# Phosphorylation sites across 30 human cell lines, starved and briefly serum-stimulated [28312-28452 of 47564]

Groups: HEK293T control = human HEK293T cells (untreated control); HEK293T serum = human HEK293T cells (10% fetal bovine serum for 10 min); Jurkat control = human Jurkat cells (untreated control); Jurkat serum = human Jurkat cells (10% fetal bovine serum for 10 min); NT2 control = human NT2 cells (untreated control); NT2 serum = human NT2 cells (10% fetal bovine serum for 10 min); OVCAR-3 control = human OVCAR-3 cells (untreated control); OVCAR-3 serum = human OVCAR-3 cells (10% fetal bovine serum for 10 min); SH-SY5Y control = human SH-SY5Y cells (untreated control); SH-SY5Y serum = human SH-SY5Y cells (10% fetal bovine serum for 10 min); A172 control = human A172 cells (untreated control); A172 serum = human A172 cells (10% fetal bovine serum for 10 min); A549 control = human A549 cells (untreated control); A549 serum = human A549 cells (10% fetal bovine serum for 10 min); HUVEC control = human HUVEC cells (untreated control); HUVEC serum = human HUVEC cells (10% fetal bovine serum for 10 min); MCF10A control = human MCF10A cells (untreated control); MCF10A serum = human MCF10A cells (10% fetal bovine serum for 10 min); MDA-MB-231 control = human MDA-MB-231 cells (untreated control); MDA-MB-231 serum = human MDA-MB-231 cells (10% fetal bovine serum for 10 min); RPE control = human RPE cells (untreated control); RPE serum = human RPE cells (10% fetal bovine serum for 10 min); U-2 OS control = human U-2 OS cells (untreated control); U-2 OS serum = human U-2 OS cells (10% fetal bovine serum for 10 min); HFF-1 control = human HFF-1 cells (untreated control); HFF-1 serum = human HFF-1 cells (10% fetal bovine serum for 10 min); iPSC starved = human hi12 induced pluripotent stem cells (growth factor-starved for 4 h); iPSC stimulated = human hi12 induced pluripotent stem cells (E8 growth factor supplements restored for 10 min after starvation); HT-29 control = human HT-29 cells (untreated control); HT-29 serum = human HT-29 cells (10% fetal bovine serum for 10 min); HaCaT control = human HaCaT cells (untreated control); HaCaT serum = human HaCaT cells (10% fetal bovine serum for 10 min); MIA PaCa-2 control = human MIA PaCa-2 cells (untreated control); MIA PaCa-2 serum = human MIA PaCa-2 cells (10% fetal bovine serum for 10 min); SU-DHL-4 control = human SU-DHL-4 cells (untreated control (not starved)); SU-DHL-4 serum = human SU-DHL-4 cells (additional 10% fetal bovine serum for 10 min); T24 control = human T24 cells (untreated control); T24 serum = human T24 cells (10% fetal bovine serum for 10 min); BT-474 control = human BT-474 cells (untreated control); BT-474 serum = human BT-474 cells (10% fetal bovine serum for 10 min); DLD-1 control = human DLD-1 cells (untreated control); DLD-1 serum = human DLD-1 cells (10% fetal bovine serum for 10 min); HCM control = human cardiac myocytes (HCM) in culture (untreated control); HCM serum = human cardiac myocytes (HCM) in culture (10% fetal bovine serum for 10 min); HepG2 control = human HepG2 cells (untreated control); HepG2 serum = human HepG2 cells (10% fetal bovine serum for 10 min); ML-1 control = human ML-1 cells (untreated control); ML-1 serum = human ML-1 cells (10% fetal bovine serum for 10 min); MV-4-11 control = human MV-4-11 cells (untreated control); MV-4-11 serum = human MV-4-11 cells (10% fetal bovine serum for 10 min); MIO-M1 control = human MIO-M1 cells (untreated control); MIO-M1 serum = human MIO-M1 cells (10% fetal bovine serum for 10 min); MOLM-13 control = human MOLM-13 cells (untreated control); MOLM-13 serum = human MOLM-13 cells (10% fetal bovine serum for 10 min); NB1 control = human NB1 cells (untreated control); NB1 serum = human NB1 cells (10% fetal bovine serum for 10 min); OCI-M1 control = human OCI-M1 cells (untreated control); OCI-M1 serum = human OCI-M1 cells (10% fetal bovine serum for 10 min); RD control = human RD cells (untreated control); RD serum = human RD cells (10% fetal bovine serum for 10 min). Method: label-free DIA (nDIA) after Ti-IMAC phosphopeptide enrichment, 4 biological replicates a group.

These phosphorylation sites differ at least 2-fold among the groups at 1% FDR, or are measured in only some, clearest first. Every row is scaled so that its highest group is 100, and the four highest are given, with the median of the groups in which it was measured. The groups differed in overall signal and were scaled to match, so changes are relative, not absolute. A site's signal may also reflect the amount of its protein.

symbol	site	protein id	levels
UBE2M	S175	P61081	HEK293T control (100), HEK293T serum (82), RPE serum (59), OVCAR-3 control (25), median of 10 (8)
KDM2B	S824	Q8NHM5	iPSC starved (100), MV-4-11 control (92), MV-4-11 serum (75), iPSC stimulated (68), median of 18 (43)
RAB11FIP2	S310	Q7L804	OVCAR-3 serum (100), HFF-1 serum (34), OVCAR-3 control (29), ML-1 serum (11), median of 10 (6)
PAK2	S2	Q13177	HUVEC control (100), MV-4-11 control (86), HUVEC serum (85), BT-474 serum (85), median of 60 (42)
MAST2	S299	Q6P0Q8	HaCaT control (100), U-2 OS serum (92), HaCaT serum (84), MCF10A control (70), median of 12 (36)
RAP1GAP	Y609	P47736	A549 control (100), A549 serum (95), HepG2 serum (68), HT-29 control (61), median of 22 (11)
CD2AP	T565	Q9Y5K6	iPSC stimulated (100), iPSC starved (96), HT-29 serum (82), HT-29 control (78), median of 16 (28)
ZFP3	S96	Q96NJ6	NB1 control (100), NB1 serum (93), SH-SY5Y control (87), SH-SY5Y serum (83), median of 14 (49)
ESRP1	S543	Q6NXG1	MCF10A control (100), MCF10A serum (66), HT-29 serum (48), HT-29 control (39), median of 12 (23)
DCBLD1	Y696	Q8N8Z6	U-2 OS control (100), U-2 OS serum (80), RD control (41), RD serum (28), median of 12 (18)
ZFP36L2	S474	P47974	MCF10A serum (100), HCM serum (46), HFF-1 serum (44), HFF-1 control (38), median of 18 (26)
RPL18	T85	Q07020	MOLM-13 serum (100), MOLM-13 control (88), OCI-M1 control (34), SU-DHL-4 control (33), median of 10 (21)
SNX9	S116	Q9Y5X1	HCM control (100), HCM serum (95), T24 control (60), Jurkat serum (56), median of 14 (25)
RAD21	S153	O60216	iPSC stimulated (100), U-2 OS serum (75), OCI-M1 serum (20), MOLM-13 serum (15), median of 20 (5)
MAPKAPK3	T313	Q16644	MV-4-11 serum (100), MV-4-11 control (70), MOLM-13 serum (57), MOLM-13 control (53), median of 8 (8)
PDLIM5	T290	Q96HC4	HCM control (100), HCM serum (65), RPE control (42), RPE serum (25), median of 10 (22)
PTPN23	S1087	Q9H3S7	OVCAR-3 control (100), OVCAR-3 serum (53), HUVEC control (3), HUVEC serum (1)
SP8	S11	Q8IXZ3	NT2 control (100), NT2 serum (52), HEK293T control (10), U-2 OS serum (1), median of 6 (1)
GJA1	S372	P17302	HCM control (100), iPSC starved (91), iPSC stimulated (89), HCM serum (87), median of 10 (20)
LAD1	S12	O00515	MCF10A serum (100), HaCaT control (67), HaCaT serum (56), OVCAR-3 control (36), median of 6 (36)
FAM83B	S5	Q5T0W9	DLD-1 control (100), MCF10A control (98), MCF10A serum (75), DLD-1 serum (73), median of 8 (34)
DLC1	S652	Q96QB1	HCM serum (100), HCM control (78), HFF-1 control (67), HUVEC serum (46), median of 18 (20)
PRRC2A	S30	P48634	HT-29 control (100), HT-29 serum (86), DLD-1 serum (11), OVCAR-3 control (8), median of 8 (7)
ZNF609	S1285	O15014	HaCaT control (100), HaCaT serum (88), SU-DHL-4 control (76), SH-SY5Y control (75), median of 26 (18)
OBI1	S529	Q5W0B1	SU-DHL-4 serum (100), SH-SY5Y serum (88), SU-DHL-4 control (83), A549 control (61), median of 16 (15)
SRP72	S620	O76094	iPSC starved (100), iPSC stimulated (95), T24 serum (5), OVCAR-3 serum (3), median of 6 (3)
MTMR3	S613	Q13615	HFF-1 control (100), HepG2 serum (87), HT-29 serum (78), HepG2 control (77), median of 60 (44)
EHBP1	Y585	Q8NDI1	MV-4-11 serum (100), SU-DHL-4 control (97), SU-DHL-4 serum (87), MV-4-11 control (85), median of 14 (43)
BLTP3B	S1058	A0JNW5	NB1 control (100), MDA-MB-231 serum (58), iPSC starved (57), NB1 serum (52), median of 30 (14)
DNTTIP2	S148	Q5QJE6	Jurkat serum (100), A549 serum (78), A549 control (73), MOLM-13 serum (67), median of 30 (24)
MAGI3	S1322	Q5TCQ9	OVCAR-3 control (100), ML-1 serum (70), OVCAR-3 serum (55), HFF-1 serum (40), median of 6 (40)
ZNF609	T746	O15014	NT2 control (100), NT2 serum (89), A549 control (89), SH-SY5Y control (84), median of 54 (47)
PKN2	T628	Q16513	U-2 OS control (100), MDA-MB-231 serum (99), U-2 OS serum (97), HEK293T serum (75), median of 30 (19)
KIAA1671	T1185	Q9BY89	MCF10A serum (100), A172 serum (61), MCF10A control (46), MDA-MB-231 control (28), median of 28 (8)
PNN	S417	Q9H307	MIA PaCa-2 control (100), T24 serum (52), iPSC stimulated (51), MIA PaCa-2 serum (45), median of 20 (18)
ETV3	T161	P41162	iPSC stimulated (100), BT-474 serum (76), SH-SY5Y serum (53), HT-29 control (48), median of 18 (17)
PCF11	T187	O94913	HT-29 serum (100), Jurkat control (98), DLD-1 serum (92), HT-29 control (80), median of 20 (54)
AP2B1	T499	P63010	HUVEC control (100), RD control (91), DLD-1 control (88), A172 control (83), median of 12 (58)
SNIP1	S52	Q8TAD8	NT2 control (100), SH-SY5Y control (97), T24 control (91), SH-SY5Y serum (89), median of 60 (52)
ZFC3H1	S381	O60293	iPSC stimulated (100), iPSC starved (62), RD serum (47), HEK293T serum (45), median of 12 (29)
CLDN6	S201	P56747	NT2 control (100), NT2 serum (69), iPSC stimulated (35), iPSC starved (31), median of 8 (19)
TLN2	T2041	Q9Y4G6	HCM serum (100), HCM control (98), MIO-M1 control (91), HepG2 serum (89), median of 14 (66)
NARF	S29	Q9UHQ1	SH-SY5Y control (100), HEK293T control (94), SH-SY5Y serum (91), Jurkat control (79), median of 22 (20)
BIN2	S357	Q9UBW5	MV-4-11 serum (100), MV-4-11 control (95), MOLM-13 serum (93), MOLM-13 control (82), median of 8 (39)
HIVEP3	S931	Q5T1R4	SU-DHL-4 control (100), SU-DHL-4 serum (73), NB1 control (21), MIA PaCa-2 control (9), median of 12 (5)
MLH3	S746	Q9UHC1	DLD-1 serum (100), OVCAR-3 serum (63), NB1 serum (58), MDA-MB-231 serum (51), median of 30 (12)
MCM7	S241	P33993	MOLM-13 serum (100), OCI-M1 serum (61), OCI-M1 control (48), MOLM-13 control (48), median of 10 (28)
ARHGEF12	T736	Q9NZN5	T24 serum (100), HUVEC serum (47), RPE control (40), T24 control (35), median of 8 (17)
SEC23IP	S406	Q9Y6Y8	SU-DHL-4 serum (100), SU-DHL-4 control (96), OCI-M1 control (96), HepG2 serum (82), median of 12 (25)
PEX1	S354	O43933	SU-DHL-4 control (100), SU-DHL-4 serum (66), Jurkat control (30), OCI-M1 control (13), median of 10 (11)
ARHGAP32	S1930	A7KAX9	HaCaT control (100), HaCaT serum (69), DLD-1 control (3), BT-474 control (3), median of 6 (3)
CXCR4	S324	P61073	SU-DHL-4 control (100), SU-DHL-4 serum (98), Jurkat control (69), Jurkat serum (60), median of 10 (47)
CASC3	S363	O15234	HepG2 serum (100), HepG2 control (93), MCF10A control (66), RPE control (64), median of 60 (44)
MYCBP2	S3931	O75592	SU-DHL-4 serum (100), SU-DHL-4 control (77), Jurkat control (62), HaCaT serum (36), median of 8 (20)
AHCTF1	S1402	Q8WYP5	OCI-M1 control (100), A172 control (87), MOLM-13 control (76), OCI-M1 serum (75), median of 24 (46)
STAT1	S2	P42224	OCI-M1 serum (100), OCI-M1 control (85), ML-1 control (19), ML-1 serum (16), median of 12 (7)
PDZD8	Y47	Q8NEN9	SU-DHL-4 control (100), SU-DHL-4 serum (76), MOLM-13 serum (18), MOLM-13 control (12), median of 6 (12)
TNRC6B	S1067	Q9UPQ9	HCM serum (100), HCM control (95), MIO-M1 serum (80), ML-1 serum (55), median of 40 (16)
PABIR1	S76	Q96E09	HFF-1 serum (100), OCI-M1 serum (91), NT2 control (83), HFF-1 control (82), median of 60 (51)
DMAP1	T445	Q9NPF5	HEK293T serum (100), SH-SY5Y control (98), HEK293T control (91), HT-29 control (91), median of 60 (62)
HDAC4	S339	P56524	HCM serum (100), MV-4-11 control (83), MV-4-11 serum (67), NB1 serum (58), median of 12 (20)
HMGXB4	T506	Q9UGU5	MIO-M1 serum (100), OVCAR-3 control (32), HUVEC control (29), OVCAR-3 serum (25), median of 6 (25)
ADGRA2	S963	Q96PE1	HFF-1 control (100), A172 control (46), HCM control (43), MV-4-11 control (40), median of 10 (38)
ARHGAP22	S596	Q7Z5H3	MIO-M1 serum (100), RPE control (93), RPE serum (83), HCM serum (71), median of 18 (18)
CDHR5	S754	Q9HBB8	HT-29 serum (100), HT-29 control (57), HepG2 serum (2), HepG2 control (1)
PHLDB2	S231	Q86SQ0	RD control (100), MDA-MB-231 control (89), RD serum (66), MDA-MB-231 serum (43), median of 12 (27)
CGN	S120	Q9P2M7	iPSC stimulated (100), iPSC starved (17), DLD-1 serum (4), DLD-1 control (3), median of 6 (3)
CPLX2	S93	Q6PUV4	A549 control (100), A549 serum (72), HepG2 control (46), HepG2 serum (41), median of 8 (15)
CIT	S1322	O14578	MDA-MB-231 control (100), T24 control (73), A549 serum (57), U-2 OS control (54), median of 30 (9)
PLCB3	S202	Q01970	MOLM-13 serum (100), MOLM-13 control (73), MV-4-11 control (27), MV-4-11 serum (14), median of 6 (14)
IRS2	S384	Q9Y4H2	OVCAR-3 control (100), OVCAR-3 serum (76), SH-SY5Y serum (24), ML-1 serum (24), median of 20 (10)
RASGRF2	S727	O14827	iPSC stimulated (100), iPSC starved (<1)
SGCD	S11	Q92629	HFF-1 serum (100), HFF-1 control (45), MIO-M1 serum (35), RD control (28), median of 8 (23)
GPSM2	T526	P81274	MIO-M1 control (100), HaCaT control (65), MIO-M1 serum (57), HaCaT serum (48), median of 22 (24)
FNIP1	S261	Q8TF40	NB1 control (100), MCF10A serum (93), MCF10A control (84), SU-DHL-4 control (71), median of 12 (47)
ACTN4	T249	O43707	HFF-1 serum (100), RPE serum (87), RPE control (48), MIO-M1 serum (43), median of 16 (27)
FKBP3	S17	Q00688	ML-1 serum (100), HUVEC control (61), ML-1 control (57), HUVEC serum (44), median of 14 (18)
PLEKHA6	S716	Q9Y2H5	MCF10A control (100), NB1 control (77), MCF10A serum (75), BT-474 control (74), median of 14 (46)
TOMM34	S45	Q15785	MOLM-13 control (100), OCI-M1 serum (91), Jurkat serum (79), MOLM-13 serum (79), median of 14 (23)
AMPD2	T235	Q01433	U-2 OS serum (100), U-2 OS control (<1)
GRAMD1A	S415	Q96CP6	SH-SY5Y serum (100), SH-SY5Y control (98), iPSC starved (75), iPSC stimulated (57), median of 18 (42)
SHD	T22	Q96IW2	NB1 serum (100), NB1 control (47), SH-SY5Y serum (6), SH-SY5Y control (4), median of 6 (4)
ERRFI1	S256	Q9UJM3	ML-1 serum (100), HepG2 control (89), MCF10A serum (70), ML-1 control (67), median of 18 (30)
NMT2	S66	O60551	T24 control (100), T24 serum (86), MIA PaCa-2 control (26), MIA PaCa-2 serum (23), median of 8 (2)
CBX4	S442	O00257	HepG2 control (100), HepG2 serum (85), SU-DHL-4 serum (57), SU-DHL-4 control (29), median of 10 (8)
CC2D1A	T334	Q6P1N0	Jurkat serum (100), RPE control (96), Jurkat control (75), A549 control (61), median of 12 (44)
CUL3	S585	Q13618	NB1 control (100), HepG2 control (78), NB1 serum (76), A172 control (71), median of 22 (25)
IRF2	Y301	P14316	MV-4-11 control (100), ML-1 serum (54), RD serum (52), U-2 OS serum (50), median of 22 (18)
MVB12B	S201	Q9H7P6	BT-474 serum (100), NB1 serum (77), BT-474 control (73), NB1 control (<1)
MADD	S820	Q8WXG6	HaCaT control (100), MIA PaCa-2 control (46), HaCaT serum (41), SU-DHL-4 serum (35), median of 20 (14)
TNIP2	S7	Q8NFZ5	SU-DHL-4 serum (100), SU-DHL-4 control (59), HaCaT control (34), HaCaT serum (28), median of 12 (21)
DLG5	S1118	Q8TDM6	ML-1 control (100), HFF-1 control (95), RPE serum (48), MIO-M1 serum (48), median of 12 (28)
NASP	S210	P49321	U-2 OS serum (100), U-2 OS control (48), iPSC stimulated (33), iPSC starved (12), median of 8 (6)
ARMC9	S53	Q7Z3E5	RPE control (100), HUVEC control (65), HFF-1 serum (62), iPSC starved (55), median of 18 (19)
ATXN2	S814	Q99700	HCM control (100), HCM serum (40), BT-474 control (27), ML-1 control (21), median of 8 (17)
DLG4	S422	P78352	HCM control (100), HCM serum (87), NB1 control (74), NB1 serum (53), median of 30 (20)
RUSC2	S890	Q8N2Y8	NB1 control (100), NB1 serum (80), RPE control (19), MDA-MB-231 control (17), median of 14 (8)
THOC2	S1417	Q8NI27	SU-DHL-4 control (100), HT-29 serum (98), HT-29 control (96), T24 control (88), median of 60 (48)
MGA	S369	Q8IWI9	MOLM-13 serum (100), Jurkat control (74), MV-4-11 serum (73), MV-4-11 control (65), median of 48 (21)
DDX3Y	Y281	O15523	SU-DHL-4 control (100), SU-DHL-4 serum (76), Jurkat serum (25), OCI-M1 serum (15), median of 8 (10)
RPS27A	T66	P62979	HCM control (100), HCM serum (95), HepG2 serum (54), HepG2 control (27), median of 10 (18)
SNCG	S54	O76070	HT-29 control (100), HT-29 serum (51), MCF10A serum (43), MCF10A control (20), median of 8 (19)
EPHB2	T590	P29323	HUVEC serum (100), HUVEC control (98), MCF10A control (47), MCF10A serum (46), median of 14 (35)
ANK2	T3797	Q01484	NB1 control (100), NB1 serum (87), RD serum (30), RD control (20), median of 8 (16)
PRRC2C	S289	Q9Y520	HCM control (100), HCM serum (20), HT-29 control (15), HaCaT control (2), median of 6 (2)
EDC4	S729	Q6P2E9	MIA PaCa-2 serum (100), MIA PaCa-2 control (94), HFF-1 control (94), MCF10A control (90), median of 60 (43)
LPIN1	S438	Q14693	OVCAR-3 control (100), Jurkat control (77), Jurkat serum (75), MCF10A control (40), median of 10 (31)
PHF12	T570	Q96QT6	OVCAR-3 control (100), NB1 control (86), MIO-M1 control (70), T24 control (65), median of 22 (28)
TBX18	T131	O95935	HFF-1 control (100), HCM control (83), RD control (81), RD serum (66), median of 16 (16)
LMO7	S1500	Q8WWI1	HFF-1 control (100), HFF-1 serum (75), T24 control (58), T24 serum (46), median of 8 (21)
VAT1	T109	Q99536	HFF-1 control (100), HCM control (88), NB1 control (69), HFF-1 serum (64), median of 24 (19)
FAM114A1	T381	Q8IWE2	MIO-M1 control (100), RD control (68), ML-1 control (64), MIA PaCa-2 control (46), median of 36 (9)
INF2	S351	Q27J81	A549 control (100), T24 control (71), A549 serum (63), HaCaT control (46), median of 12 (30)
KIDINS220	Y1674	Q9ULH0	OVCAR-3 control (100), OVCAR-3 serum (50), iPSC stimulated (33), HEK293T control (32), median of 24 (18)
REV1	S254	Q9UBZ9	SU-DHL-4 serum (100), A172 control (76), SU-DHL-4 control (64), HaCaT serum (63), median of 30 (25)
RGCC	S87	Q9H4X1	OVCAR-3 serum (100), OVCAR-3 control (68), SU-DHL-4 serum (27), HUVEC serum (22), median of 14 (10)
MAP2K1	S25	Q02750	HCM serum (100), RD control (19), HCM control (19), RD serum (17), median of 10 (5)
NR3C2	S259	P08235	HUVEC control (100), HUVEC serum (79), ML-1 control (29), RPE control (28), median of 12 (14)
SLC4A4	T254	Q9Y6R1	HFF-1 serum (100), HFF-1 control (43), ML-1 serum (26), A549 serum (5), median of 8 (4)
RUNX2	S340	Q13950	MV-4-11 serum (100), MOLM-13 serum (81), MOLM-13 control (80), MV-4-11 control (78), median of 8 (32)
ACAT2	S358	Q9BWD1	HepG2 serum (100), HepG2 control (78), Jurkat control (2), Jurkat serum (<1)
DTX1	S215	Q86Y01	SH-SY5Y serum (100), SH-SY5Y control (96), SU-DHL-4 control (48), SU-DHL-4 serum (47), median of 12 (25)
KDM5A	S204	P29375	HepG2 control (100), HepG2 serum (88), Jurkat control (73), Jurkat serum (73), median of 60 (41)
NUAK2	S523	Q9H093	DLD-1 control (100), NT2 control (67), ML-1 control (57), OVCAR-3 control (41), median of 18 (14)
HNRNPH1	S368	P31943	MV-4-11 control (100), MV-4-11 serum (54), SU-DHL-4 serum (39), Jurkat control (38), median of 8 (30)
DOT1L	S997	Q8TEK3	Jurkat serum (100), SH-SY5Y serum (24), SH-SY5Y control (22), Jurkat control (<1)
CFAP410	S201	O43822	HFF-1 serum (100), MCF10A serum (94), HCM serum (74), MIO-M1 serum (49), median of 20 (8)
HP1BP3	S249	Q5SSJ5	T24 control (100), T24 serum (68), BT-474 serum (65), OCI-M1 serum (54), median of 48 (27)
S100A14	S44	Q9HCY8	MCF10A serum (100), MCF10A control (90), HaCaT control (18), HaCaT serum (1), median of 6 (1)
PLCB2	S958	Q00722	MV-4-11 control (100), MV-4-11 serum (85), SU-DHL-4 serum (73), SU-DHL-4 control (66), median of 8 (36)
MIER3	S52	Q7Z3K6	SH-SY5Y serum (100), Jurkat serum (75), Jurkat control (75), SH-SY5Y control (74), median of 12 (15)
RANBP2	S833	P49792	SU-DHL-4 control (100), SU-DHL-4 serum (74), HaCaT serum (66), NT2 serum (52), median of 14 (18)
SCAP	Y1060	Q12770	MCF10A serum (100), HepG2 serum (35), NB1 serum (31), MIO-M1 serum (27), median of 22 (9)
SND1	S52	Q7KZF4	MOLM-13 serum (100), MOLM-13 control (56), Jurkat serum (52), Jurkat control (37), median of 10 (22)
SNCAIP	S239	Q9Y6H5	MCF10A control (100), MCF10A serum (73), A172 serum (61), A172 control (56), median of 12 (11)
ARMC9	S645	Q7Z3E5	HCM serum (100), HCM control (73), HFF-1 serum (67), RPE serum (63), median of 10 (18)
RABGAP1L	S11	Q5R372	SU-DHL-4 serum (100), SU-DHL-4 control (<1), iPSC stimulated (<1), iPSC starved (<1)
PHRF1	S1360	Q9P1Y6	HUVEC control (100), HUVEC serum (93), HT-29 serum (92), HT-29 control (90), median of 60 (41)
MAST2	S200	Q6P0Q8	MIA PaCa-2 control (100), MIA PaCa-2 serum (88), MCF10A serum (55), RD control (54), median of 24 (22)
ZNF292	T1872	O60281	iPSC stimulated (100), MOLM-13 control (94), iPSC starved (81), MOLM-13 serum (78), median of 18 (44)
MEGF10	Y1111	Q96KG7	RD control (100), RD serum (95), NT2 control (8), NT2 serum (6), median of 6 (6)